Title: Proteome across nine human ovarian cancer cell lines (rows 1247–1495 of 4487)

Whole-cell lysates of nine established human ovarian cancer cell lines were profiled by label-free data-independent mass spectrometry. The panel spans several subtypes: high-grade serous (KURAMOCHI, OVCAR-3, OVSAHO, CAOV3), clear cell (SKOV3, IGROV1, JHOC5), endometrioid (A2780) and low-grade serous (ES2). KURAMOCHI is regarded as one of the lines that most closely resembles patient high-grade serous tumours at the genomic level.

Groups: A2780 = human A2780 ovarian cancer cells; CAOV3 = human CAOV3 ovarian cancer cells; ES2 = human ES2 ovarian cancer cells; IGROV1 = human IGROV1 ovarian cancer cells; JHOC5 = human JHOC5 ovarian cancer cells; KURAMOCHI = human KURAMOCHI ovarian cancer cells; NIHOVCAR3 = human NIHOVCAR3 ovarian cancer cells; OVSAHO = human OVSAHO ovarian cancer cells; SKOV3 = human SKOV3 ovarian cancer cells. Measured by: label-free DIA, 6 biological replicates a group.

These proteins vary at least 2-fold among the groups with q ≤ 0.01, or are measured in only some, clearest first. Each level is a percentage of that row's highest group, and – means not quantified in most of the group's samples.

gene	description	A2780	CAOV3	ES2	IGROV1	JHOC5	KURAMOCHI	NIHOVCAR3	OVSAHO	SKOV3
HARS2	Histidine--tRNA ligase, mitochondrial	31	77	37	33	64	81	45	100	29
TSC22D1	TSC22 domain family protein 1	33	15	19	25	–	100	47	8	29
TWF1	Twinfilin-1	38	71	54	51	78	40	100	47	76
ENO2	Gamma-enolase	21	100	33	21	32	27	19	22	19
TRMT10C	tRNA methyltransferase 10 homolog C	51	56	40	34	47	79	100	72	35
SOWAHC	Ankyrin repeat domain-containing protein SOWAHC	10	100	–	12	63	16	13	11	23
NAA50	N-alpha-acetyltransferase 50	63	56	84	35	72	43	100	37	57
DNAJC19	Mitochondrial import inner membrane translocase subunit TIM14	38	100	46	21	43	38	54	65	–
QPCTL	Glutaminyl-peptide cyclotransferase-like protein	73	46	24	47	44	100	15	51	33
ATP6V0D1	V-type proton ATPase subunit d 1	56	100	52	81	70	78	39	38	96
ELP3	Elongator complex protein 3	100	21	70	68	91	36	64	60	54
SH3GLB1	Endophilin-B1	33	48	75	43	92	79	33	100	74
NASP	Nuclear autoantigenic sperm protein	100	51	47	100	53	82	54	48	35
STXBP1	Syntaxin-binding protein 1	100	37	84	60	38	64	22	33	57
TP53BP1	TP53-binding protein 1	100	67	41	74	33	71	72	49	64
OXSR1	Serine/threonine-protein kinase OSR1	80	41	57	66	42	56	72	100	29
TMED4	Transmembrane emp24 domain-containing protein 4	30	100	33	28	42	16	24	20	14
ABCC4	ATP-binding cassette sub-family C member 4	35	9	36	47	46	20	–	99	100
TOM1	Target of Myb1 membrane trafficking protein	23	100	13	27	31	33	–	17	22
ACOT7	Cytosolic acyl coenzyme A thioester hydrolase	51	62	47	63	34	94	85	45	100
NLN	Neurolysin, mitochondrial	64	20	61	100	83	49	61	28	97
GDA	Guanine deaminase	–	8	–	61	19	–	61	100	53
SBDS	Ribosome maturation protein SBDS	72	83	90	63	63	100	34	72	63
PLCD3	1-phosphatidylinositol 4,5-bisphosphate phosphodiesterase delta-3	–	37	–	12	17	35	33	100	67
LPP	Lipoma-preferred partner	26	–	29	41	58	100	43	42	75
USP10	Ubiquitin carboxyl-terminal hydrolase 10	71	38	95	78	100	46	64	34	82
PYCR1	Pyrroline-5-carboxylate reductase 1, mitochondrial	–	58	44	45	31	43	40	100	30
LNPK	Endoplasmic reticulum junction formation protein lunapark	40	67	58	62	38	93	33	28	100
EXOSC10	Exosome complex component 10	100	36	88	77	74	48	33	47	59
YTHDF3	YTH domain-containing family protein 3	65	93	100	65	79	87	99	34	74
LAP3	Cytosol aminopeptidase	96	65	38	70	49	100	57	55	68
CDK4	Cyclin-dependent kinase 4	39	33	80	49	46	17	100	87	23
ELMO2	Engulfment and cell motility protein 2	55	26	58	29	68	100	16	44	45
PTK2	Focal adhesion kinase 1	55	28	52	35	47	100	51	29	29
ME2	NAD-dependent malic enzyme, mitochondrial	100	39	77	59	95	58	45	78	81
HPRT1	Hypoxanthine-guanine phosphoribosyltransferase	59	100	54	38	70	49	66	85	92
POGLUT1	Protein O-glucosyltransferase 1	50	100	27	33	15	46	54	34	18
GATAD2A	Transcriptional repressor p66-alpha	88	45	92	66	14	24	39	100	46
VPS29	Vacuolar protein sorting-associated protein 29	51	39	65	69	91	27	57	51	100
CRTAP	Cartilage-associated protein	57	38	47	56	51	100	33	65	95
SEPTIN8	Septin-8	22	89	45	41	60	90	59	57	100
AIDA	Axin interactor, dorsalization-associated protein	63	67	32	79	69	65	16	54	100
CZIB	CXXC motif containing zinc binding protein	47	100	49	28	56	85	46	38	48
GGCX	Vitamin K-dependent gamma-carboxylase	79	61	29	45	71	100	77	21	79
WNK1	Serine/threonine-protein kinase WNK1	63	100	61	32	27	45	51	35	25
RAB11A/RAB11B	Ras-related protein Rab-11A	52	100	36	62	50	62	75	46	93
BZW1	eIF5-mimic protein 2	69	39	100	62	76	33	86	38	89
PQBP1	Polyglutamine-binding protein 1	72	74	84	72	100	28	40	94	42
ILK	Scaffold protein ILK	18	38	47	34	38	52	23	37	100
CDK6	Cyclin-dependent kinase 6	–	21	61	–	51	60	90	67	100
BET1	BET1 homolog	17	100	28	19	20	50	12	47	15
GNA11	Guanine nucleotide-binding protein subunit alpha-11	27	54	47	46	41	51	30	26	100
POP1	Ribonucleases P/MRP protein subunit POP1	42	37	100	69	82	48	51	28	33
EIF4G3	Eukaryotic translation initiation factor 4 gamma 3	39	30	37	23	34	100	28	45	51
RBM28	RNA-binding protein 28	53	69	69	78	45	39	51	100	30
AKR1C2/AKR1C1	Aldo-keto reductase family 1 member C2	–	14	–	9	–	–	–	–	100
ABHD14B	Putative protein-lysine deacylase ABHD14B	62	29	100	31	62	46	35	84	87
UTP15	U3 small nucleolar RNA-associated protein 15 homolog	93	39	100	75	58	28	74	60	46
RBM3	RNA-binding protein 3	64	29	78	61	59	38	29	77	100
PDLIM4	PDZ and LIM domain protein 4	–	51	37	12	23	100	–	–	–
YKT6	Synaptobrevin homolog YKT6	31	100	61	42	61	40	54	41	45
DHFR	Dihydrofolate reductase	60	53	64	92	47	26	58	100	98
POTEF/ACTB/ACTG1/…	POTE ankyrin domain family member F	35	61	44	42	53	100	55	47	74
RABGGTA	Geranylgeranyl transferase type-2 subunit alpha	72	80	60	55	65	100	46	59	29
EIF3I	Eukaryotic translation initiation factor 3 subunit I	52	49	73	40	100	38	58	78	45
MAK16	Protein MAK16 homolog	100	23	49	83	89	25	69	40	29
CP	Ceruloplasmin	–	–	–	24	25	100	27	15	–
SLC25A5	ADP/ATP translocase 2	46	99	39	46	70	49	73	100	47
EML2	Echinoderm microtubule-associated protein-like 2	55	25	28	24	13	100	21	32	25
UBE4B	Ubiquitin conjugation factor E4 B	84	56	41	18	57	100	87	41	55
EIF4G2	Eukaryotic translation initiation factor 4 gamma 2	36	62	57	40	49	35	100	50	72
CAD	Multifunctional protein CAD	63	55	78	100	46	42	39	46	80
PDIA6	Protein disulfide-isomerase A6	73	100	39	70	49	53	54	76	48
WDR74	WD repeat-containing protein 74	39	100	90	72	83	30	87	51	67
UBE2T	Ubiquitin-conjugating enzyme E2 T	74	26	100	78	76	29	49	47	23
LYRM7	Complex III assembly factor LYRM7	50	21	43	28	37	50	46	100	33
KRR1	KRR1 small subunit processome component homolog	55	100	68	40	52	32	47	95	50
SLC7A1	High affinity cationic amino acid transporter 1	72	100	47	29	16	23	31	–	78
PSMD9	26S proteasome non-ATPase regulatory subunit 9	60	100	64	56	60	38	68	32	64
ACTA1	Actin, alpha skeletal muscle	15	31	19	22	27	100	25	24	35
SCYL1	N-terminal kinase-like protein	29	100	48	50	28	61	62	44	63
ALDH1B1	Aldehyde dehydrogenase X, mitochondrial	61	46	31	41	30	43	35	61	100
TMX1	Thioredoxin-related transmembrane protein 1	79	68	72	89	100	45	74	36	54
PLXNB2	Plexin-B2	33	83	–	90	89	81	88	57	100
CORO7	Coronin-7	58	48	54	83	87	100	–	22	60
RAB3B	Ras-related protein Rab-3B	–	16	100	34	11	–	–	16	32
STIM1	Stromal interaction molecule 1	14	61	22	28	49	18	49	22	100
ANXA3	Annexin A3	–	42	–	40	52	100	50	37	54
ANKFY1	Rabankyrin-5	48	30	37	37	21	100	28	35	–
SRP14	Signal recognition particle 14 kDa protein	79	38	53	78	43	43	71	68	100
KLC2	Kinesin light chain 2	46	68	100	29	25	43	24	54	73
PUF60	Poly(U)-binding-splicing factor PUF60	53	44	55	55	45	100	46	58	34
IDH3A	Isocitrate dehydrogenase [NAD] subunit alpha, mitochondrial	47	100	46	38	51	50	35	69	54
IRS2	Insulin receptor substrate 2	–	–	–	7	11	–	22	100	–
NENF	Neudesin	75	39	55	60	97	34	29	100	100
PALS2	Protein PALS2	87	30	100	63	14	43	52	40	68
GALNT7	N-acetylgalactosaminyltransferase 7	–	16	19	39	70	27	66	37	100
CTU2	Cytoplasmic tRNA 2-thiolation protein 2	48	15	100	51	53	21	36	45	35
KCT2	Keratinocyte-associated transmembrane protein 2	48	52	13	50	79	100	34	64	45
GPX8	Probable glutathione peroxidase 8	62	81	66	81	47	42	35	100	83
UBE2G1	Ubiquitin-conjugating enzyme E2 G1	100	22	71	83	60	72	50	46	–
TMEM65	Transmembrane protein 65	–	–	6	–	15	100	8	7	17
MYEF2	Myelin expression factor 2	45	25	71	100	41	82	98	77	31
RER1	Protein RER1	37	73	42	31	51	98	100	75	62
MYO1B	Unconventional myosin-Ib	22	32	88	35	50	47	39	22	100
LARP4	La-related protein 4	78	33	74	64	100	22	100	32	51
YWHAQ	14-3-3 protein theta	41	78	67	62	32	53	100	45	78
NPC2	NPC intracellular cholesterol transporter 2	47	59	–	40	54	54	47	100	10
ASF1A	Histone chaperone ASF1A	42	28	70	100	54	77	43	18	64
ARPC4	Actin-related protein 2/3 complex subunit 4	40	75	66	45	52	92	63	51	100
PDCD10	Programmed cell death protein 10	81	96	61	30	94	74	62	79	100
NAB1	NGFI-A-binding protein 1	12	19	–	18	–	35	39	24	100
RB1	Retinoblastoma-associated protein	39	–	65	48	61	69	32	16	100
SARS1	Serine--tRNA ligase, cytoplasmic	77	100	56	40	45	56	73	63	87
HMOX2	Heme oxygenase 2	44	36	36	44	100	50	38	31	42
UBR7	Putative E3 ubiquitin-protein ligase UBR7	55	81	75	100	49	21	83	23	36
SNAP29	Synaptosomal-associated protein 29	30	100	37	24	53	27	36	23	62
ATXN2	Ataxin-2	100	28	65	32	70	39	63	36	68
PAPSS1	Bifunctional 3'-phosphoadenosine 5'-phosphosulfate synthase 1	96	37	29	47	43	100	38	40	38
RBMS1	RNA-binding motif, single-stranded-interacting protein 1	39	54	86	79	63	100	29	37	89
TBL2	Transducin beta-like protein 2	58	69	38	45	34	100	50	99	49
LMNB1	Lamin-B1	100	74	42	99	41	44	71	98	76
BAG2	BAG family molecular chaperone regulator 2	55	59	55	100	55	34	36	46	55
LARS2	Leucine--tRNA ligase, mitochondrial	97	30	34	39	34	77	33	100	30
TUFM	Elongation factor Tu, mitochondrial	62	89	40	58	61	100	42	80	49
NPEPL1	Probable aminopeptidase NPEPL1	–	100	–	39	–	65	18	97	–
MTR	Methionine synthase	38	23	100	30	97	63	46	29	61
AARS2	Alanine--tRNA ligase, mitochondrial	39	80	39	60	48	100	31	74	65
PTPN1	Tyrosine-protein phosphatase non-receptor type 1	39	76	100	56	74	84	67	90	63
CENPV	Centromere protein V	100	–	19	14	–	–	11	27	–
MCAM	Cell surface glycoprotein MUC18	15	81	–	–	9	100	24	19	24
KHSRP	Far upstream element-binding protein 2	100	46	67	83	41	49	41	45	64
RAI14	Ankycorbin	21	54	47	69	61	94	64	50	100
TTC1	Tetratricopeptide repeat protein 1	28	100	49	30	57	57	70	65	52
GALK1	Galactokinase	55	42	31	48	45	61	57	100	97
ATP6V1B1/ATP6V1B2	V-type proton ATPase subunit B, kidney isoform	50	79	33	50	100	38	72	32	53
TCP1	T-complex protein 1 subunit alpha	41	48	100	78	76	58	55	76	64
SNX27	Sorting nexin-27	100	47	63	65	42	26	47	44	61
CISD1	CDGSH iron-sulfur domain-containing protein 1	16	73	49	26	36	6	51	100	33
DBN1	Drebrin	54	57	33	83	31	100	74	94	70
NPLOC4	Nuclear protein localization protein 4 homolog	47	84	65	43	65	37	71	51	100
CYB5B	Cytochrome b5 type B	100	76	37	85	58	67	32	56	68
PAPOLA	Poly(A) polymerase alpha	100	46	79	95	45	43	72	30	44
JMJD6	Bifunctional arginine demethylase and lysyl-hydroxylase JMJD6	62	23	80	53	100	19	83	91	30
THOP1	Thimet oligopeptidase	100	40	98	71	44	44	45	59	81
POLR3C	DNA-directed RNA polymerase III subunit RPC3	54	19	100	35	100	59	52	60	33
PPM1B	Protein phosphatase 1B	24	43	22	100	30	49	26	23	50
ADPGK	ADP-dependent glucokinase	100	47	29	47	45	25	74	15	18
CPOX	Oxygen-dependent coproporphyrinogen-III oxidase, mitochondrial	52	39	80	69	100	83	34	60	87
NUP50	Nuclear pore complex protein Nup50	83	61	60	66	100	36	45	34	47
UBE2O	(E3-independent) E2 ubiquitin-conjugating enzyme	43	27	43	41	47	29	100	61	27
ACYP1	Acylphosphatase-1	99	27	84	37	100	78	58	98	85
GATAD2B	Transcriptional repressor p66-beta	98	60	66	56	44	86	100	59	34
ABCF1	ATP-binding cassette sub-family F member 1	54	100	44	32	51	57	73	42	52
PTRHD1	Putative peptidyl-tRNA hydrolase PTRHD1	49	100	20	39	26	36	47	41	58
SCFD1	Sec1 family domain-containing protein 1	40	53	25	32	46	100	25	27	39
SLIRP	SRA stem-loop-interacting RNA-binding protein, mitochondrial	100	66	58	91	57	65	58	72	37
TP53I11	Tumor protein p53-inducible protein 11	–	–	–	8	–	100	13	18	24
BAZ1B	Tyrosine-protein kinase BAZ1B	77	54	59	100	35	48	47	98	24
RFC1	Replication factor C subunit 1	77	43	100	81	32	35	37	29	25
USP47	Ubiquitin carboxyl-terminal hydrolase 47	51	26	54	77	61	42	63	47	100
FAF2	FAS-associated factor 2	50	100	43	34	58	60	57	96	45
ELP2	Elongator complex protein 2	72	23	71	62	83	42	100	61	64
POLDIP3	Polymerase delta-interacting protein 3	86	77	68	100	94	36	66	45	89
NPTN	Neuroplastin	28	36	18	31	28	100	32	25	36
MCU	Calcium uniporter protein, mitochondrial	18	39	23	87	22	23	64	100	38
TRAP1	Heat shock protein 75 kDa, mitochondrial	97	56	58	70	77	100	38	82	58
SFXN3	Sideroflexin-3	–	73	36	37	67	100	36	31	80
CDK11B/CDK11A	Cyclin-dependent kinase 11B	71	46	40	63	34	43	100	43	37
PFN1	Profilin-1	97	95	100	72	84	94	41	73	82
POU2F1	POU domain, class 2, transcription factor 1	95	21	39	100	70	66	78	45	46
SIGMAR1	Sigma non-opioid intracellular receptor 1	95	58	94	76	38	46	21	100	91
PSMC4	26S proteasome regulatory subunit 6B	52	53	52	48	62	36	100	43	65
FBL	rRNA 2'-O-methyltransferase fibrillarin	55	59	64	78	51	54	100	72	40
KTN1	Kinectin	42	51	33	78	74	70	71	38	100
GTF2F1	General transcription factor IIF subunit 1	66	33	72	53	50	54	46	29	100
SUCLG2	Succinate--CoA ligase [GDP-forming] subunit beta, mitochondrial	36	99	58	33	38	100	51	74	56
GRAMD2B	GRAM domain-containing protein 2B	–	100	–	–	28	13	18	46	42
PADI2	Protein-arginine deiminase type-2	–	–	–	6	100	27	–	28	–
RSL1D1	Ribosomal L1 domain-containing protein 1	90	46	100	97	68	41	71	57	78
SRP72	Signal recognition particle subunit SRP72	69	83	62	73	77	41	83	100	70
CASP6	Caspase-6	29	100	20	64	32	42	70	36	54
CRK	Adapter molecule crk	49	54	32	48	46	100	36	44	41
NUDCD1	NudC domain-containing protein 1	46	46	66	53	71	100	72	34	53
MIPEP	Mitochondrial intermediate peptidase	68	25	57	39	78	100	83	100	76
CTSC	Dipeptidyl peptidase 1	20	40	52	80	80	100	69	72	84
VWA8	von Willebrand factor A domain-containing protein 8	100	31	20	69	41	78	46	37	50
NUTF2	Nuclear transport factor 2	53	27	38	62	63	85	66	67	100
CYB5A	Cytochrome b5	–	100	35	61	89	32	53	42	17
ORMDL3	ORM1-like protein 3	30	100	23	66	80	65	62	56	82
RPA1	Replication protein A 70 kDa DNA-binding subunit	94	53	44	62	44	100	40	50	39
TOP1	DNA topoisomerase 1	57	35	100	75	56	62	64	65	38
MDH1	Malate dehydrogenase, cytoplasmic	80	100	42	53	48	74	58	65	69
IPO8	Importin-8	36	29	66	54	82	39	100	45	85
DYNLT1	Dynein light chain Tctex-type 1	51	35	73	66	50	83	74	31	100
MTIF2	Translation initiation factor IF-2, mitochondrial	61	53	51	49	44	60	19	100	67
AIP	AH receptor-interacting protein	56	100	67	55	36	84	58	83	72
RHOF	Rho-related GTP-binding protein RhoF	–	91	–	18	100	18	59	–	19
OSBPL11	Oxysterol-binding protein-related protein 11	41	41	41	23	68	48	74	100	57
USO1	General vesicular transport factor p115	84	59	41	45	64	100	65	99	68
BAIAP2L1	BAR/IMD domain-containing adapter protein 2-like 1	42	99	–	50	100	39	84	64	24
GTPBP4	GTP-binding protein 4	72	62	100	67	68	35	63	77	52
TOM1L2	TOM1-like protein 2	–	–	13	10	12	100	29	11	14
CFL1	Cofilin-1	42	56	68	50	52	100	62	49	78
NSUN2	RNA cytosine C(5)-methyltransferase NSUN2	64	100	37	51	89	61	87	57	50
SLC12A4	Solute carrier family 12 member 4	44	100	23	42	38	42	27	27	42
GDI2	Rab GDP dissociation inhibitor beta	51	85	77	67	41	76	41	90	100
UBE3C	Ubiquitin-protein ligase E3C	35	82	100	70	48	93	56	91	47
TSN	Translin	40	60	52	42	100	58	46	58	86
EEF1G	Elongation factor 1-gamma	41	81	72	50	63	66	100	67	62
RAB10	Ras-related protein Rab-10	35	71	46	48	53	42	51	57	100
SMYD3	Histone-lysine N-methyltransferase SMYD3	63	14	80	100	49	58	30	88	32
RUVBL1	RuvB-like 1	74	42	72	48	62	59	100	77	60
VCPIP1	Deubiquitinating protein VCPIP1	23	96	69	48	48	100	63	33	63
SNX1	Sorting nexin-1	48	100	44	51	50	51	55	33	59
PITPNA	Phosphatidylinositol transfer protein alpha isoform	32	24	55	24	56	100	46	83	43
NEDD4L	E3 ubiquitin-protein ligase NEDD4-like	31	13	45	36	100	13	22	30	38
GNB2	Guanine nucleotide-binding protein G(I)/G(S)/G(T) subunit beta-2	36	100	66	74	84	72	39	79	94
UQCC1	Ubiquinol-cytochrome c reductase complex assembly factor 1	23	23	26	22	44	61	31	100	33
ARHGAP17	Rho GTPase-activating protein 17	83	39	89	50	51	74	30	37	100
TARS1	Threonine--tRNA ligase 1, cytoplasmic	50	81	60	42	60	85	100	54	48
KNTC1	Kinetochore-associated protein 1	100	56	88	99	82	31	68	16	75
DERL1	Derlin-1	27	45	36	29	50	100	46	47	38
MEAK7	MTOR-associated protein MEAK7	29	14	100	24	63	29	32	27	39
IARS1	Isoleucine--tRNA ligase, cytoplasmic	100	49	56	68	42	58	63	83	52
PMVK	Phosphomevalonate kinase	72	88	53	100	35	61	66	60	45
ARHGEF2	Rho guanine nucleotide exchange factor 2	41	40	100	35	49	91	48	97	42
PES1	Pescadillo homolog	79	59	100	73	88	32	86	67	48
GUSB	Beta-glucuronidase	32	100	24	64	50	62	25	85	31
EPS15L1	Epidermal growth factor receptor substrate 15-like 1	70	66	58	68	86	83	38	100	82
GCN1	Stalled ribosome sensor GCN1	98	99	61	90	88	42	100	75	97
ABCE1	ATP-binding cassette sub-family E member 1	95	41	100	90	89	57	100	57	69
ARPC2	Actin-related protein 2/3 complex subunit 2	42	71	67	49	55	100	66	55	97
PHPT1	14 kDa phosphohistidine phosphatase	55	40	27	77	49	100	45	48	27
HLA-H	Putative HLA class I histocompatibility antigen, alpha chain H	20	100	–	–	11	–	–	–	14
PAX8	Paired box protein Pax-8	–	39	–	96	100	62	73	36	32
SIRT5	NAD-dependent protein deacylase sirtuin-5, mitochondrial	44	34	25	20	33	100	33	49	72
CARS2	Probable cysteine--tRNA ligase, mitochondrial	30	37	21	46	38	42	23	100	38
RNF114	E3 ubiquitin-protein ligase RNF114	29	100	53	59	90	76	82	63	54
STRN3	Striatin-3	69	73	39	58	74	100	43	28	50
ATG7	Ubiquitin-like modifier-activating enzyme ATG7	33	68	77	33	66	47	37	26	100
LAMA3	Laminin subunit alpha-3	–	59	–	10	82	11	19	100	9
HGH1	Protein HGH1 homolog	49	40	65	30	58	79	66	100	41
CSNK2A2	Casein kinase II subunit alpha'	56	100	66	59	71	37	39	52	89
NCL	Nucleolin	100	49	80	78	42	63	66	53	55
HAGH	Hydroxyacylglutathione hydrolase, mitochondrial	47	35	27	32	50	100	38	42	48
BUB3	Mitotic checkpoint protein BUB3	82	70	100	87	80	42	70	84	81
SMAD3	Mothers against decapentaplegic homolog 3	–	33	53	59	100	8	35	14	–
ACAD9	Complex I assembly factor ACAD9, mitochondrial	46	88	51	54	41	100	86	93	76